# Whole-cell proteome of budding yeast under mitochondrial import stress, with native or Su9-presequence Mge1

Budding yeast (W303) cells carrying V5-tagged Pdr3 were grown with an empty vector or with galactose-driven overexpression of PSD1 for 4 hours. PSD1 overexpression impairs mitochondrial protein import and triggers the mitoCPR, a stress response driven by the transcription factor Pdr3. In this response, the unimported precursor of the matrix co-chaperone Mge1 enters the nucleus and its presequence binds Pdr3. A third group carried Mge1 whose own targeting presequence was replaced by that of Neurospora crassa ATP synthase subunit 9 (Su9), an allele reported not to support mitoCPR signalling.

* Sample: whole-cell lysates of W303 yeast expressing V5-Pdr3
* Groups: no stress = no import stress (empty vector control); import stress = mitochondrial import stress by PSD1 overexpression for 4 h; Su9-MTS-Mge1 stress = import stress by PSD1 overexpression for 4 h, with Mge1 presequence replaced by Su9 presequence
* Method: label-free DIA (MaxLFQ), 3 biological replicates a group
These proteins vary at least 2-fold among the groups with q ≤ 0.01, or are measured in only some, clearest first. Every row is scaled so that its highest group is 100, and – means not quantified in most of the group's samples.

| gene | accession | protein | no stress | import stress | Su9-MTS-Mge1 stress |
| --- | --- | --- | --- | --- | --- |
| PSD1 | P39006 | Phosphatidylserine decarboxylase proenzyme 1, mitochondrial | 2 | 100 | 89 |
| URA1 | P28272 | Dihydroorotate dehydrogenase (fumarate) | 100 | 74 | 15 |
| BDH2 | P39713 | Probable diacetyl reductase [(R)-acetoin forming] 2 | 21 | 100 | 51 |
| PUT1 | P09368 | Proline dehydrogenase, mitochondrial | 24 | 78 | 100 |
| PDR15 | Q04182 | ATP-dependent permease PDR15 | 33 | 100 | 34 |
| TMA10 | Q06177 | Translation machinery-associated protein 10 | 16 | 82 | 100 |
| FUI1 | P38196 | Uridine permease | 100 | 52 | 29 |
| TIM9 | O74700 | Mitochondrial import inner membrane translocase subunit TIM9 | 100 | 89 | 32 |
| URA2 | P07259 | Multifunctional protein URA2 | 100 | 70 | 34 |
| ADE17 | P38009 | Bifunctional purine biosynthesis protein ADE17 | 33 | 72 | 100 |
| CTT1 | P06115 | Catalase T | 81 | 100 | 32 |
| ALD3 | P54114 | Aldehyde dehydrogenase [NAD(P)+] 2 | 83 | 100 | 37 |
| RIB4 | P50861 | 6,7-dimethyl-8-ribityllumazine synthase | 100 | 71 | 37 |
| INO1 | P11986 | Inositol-3-phosphate synthase | 100 | 45 | 49 |
| SIC1 | P38634 | Protein SIC1 | 34 | 91 | 100 |
| YJL133C-A | Q3E7A3 | Uncharacterized protein YJL133C-A | 100 | 45 | 40 |
| TKL2 | P33315 | Transketolase 2 | 73 | 100 | 44 |
| MDH2 | P22133 | Malate dehydrogenase, cytoplasmic | 100 | 67 | 47 |
| GPA1 | P08539 | Guanine nucleotide-binding protein alpha-1 subunit | 45 | 86 | 100 |
| SSA1 | P10591 | Heat shock protein SSA1 | 46 | 74 | 100 |
| GRE2 | Q12068 | NADPH-dependent methylglyoxal reductase GRE2 | 43 | 100 | 45 |
| CPA1 | P07258 | Carbamoyl phosphate synthase arginine-specific small chain | 100 | 73 | 32 |
| MMR1 | Q06324 | Mitochondrial MYO2 receptor-related protein 1 | 41 | 82 | 100 |
| REP2 | P03872 | Partitioning protein REP2 | 100 | 48 | 59 |
| YHR033W | P38690 | Uncharacterized protein YHR033W | 100 | 51 | 49 |
| PET10 | P36139 | Protein PET10 | 50 | 94 | 100 |
| YNL195C | P40168 | Uncharacterized protein YNL195C | 44 | 100 | 72 |
| HAP4 | P14064 | Transcriptional activator HAP4 | 100 | 43 | 40 |
| YHM2 | Q04013 | Citrate/oxoglutarate carrier protein | 100 | 65 | 49 |
| FUS3 | P16892 | Mitogen-activated protein kinase FUS3 | 41 | 74 | 100 |
| DIP5 | P53388 | Dicarboxylic amino acid permease | 100 | 56 | 49 |
| YMR090W | Q04304 | UPF0659 protein YMR090W | 69 | 100 | 49 |
| YHR138C | P38841 | Uncharacterized protein YHR138C | 42 | 93 | 100 |
| JEN1 | P36035 | Carboxylic acid transporter protein homolog | 100 | 50 | 62 |
| MME1 | Q03829 | Mitochondrial magnesium exporter 1 | 100 | 76 | 48 |
| AAD16 | Q02895 | Putative aryl-alcohol dehydrogenase AAD16 | 49 | 100 | 51 |
| TIM22 | Q12328 | Mitochondrial import inner membrane translocase subunit TIM22 | 100 | 74 | 47 |
| FET4 | P40988 | Low-affinity Fe(2+) transport protein | 100 | 48 | 47 |
| PMA2 | P19657 | Plasma membrane ATPase 2 | 83 | 100 | 47 |

PSD1 is low in the unstressed cells and high in both overexpressing groups, as the induction predicts. The Pdr3-regulated genes PDR15 and GRE2 peak in stressed cells with native Mge1 but stay near the unstressed level when Mge1 carries the Su9 presequence. The Su9 allele was built in a separately derived strain (MGE1 deletion rescued by an integrated construct), so some of its differences may reflect strain construction rather than signalling.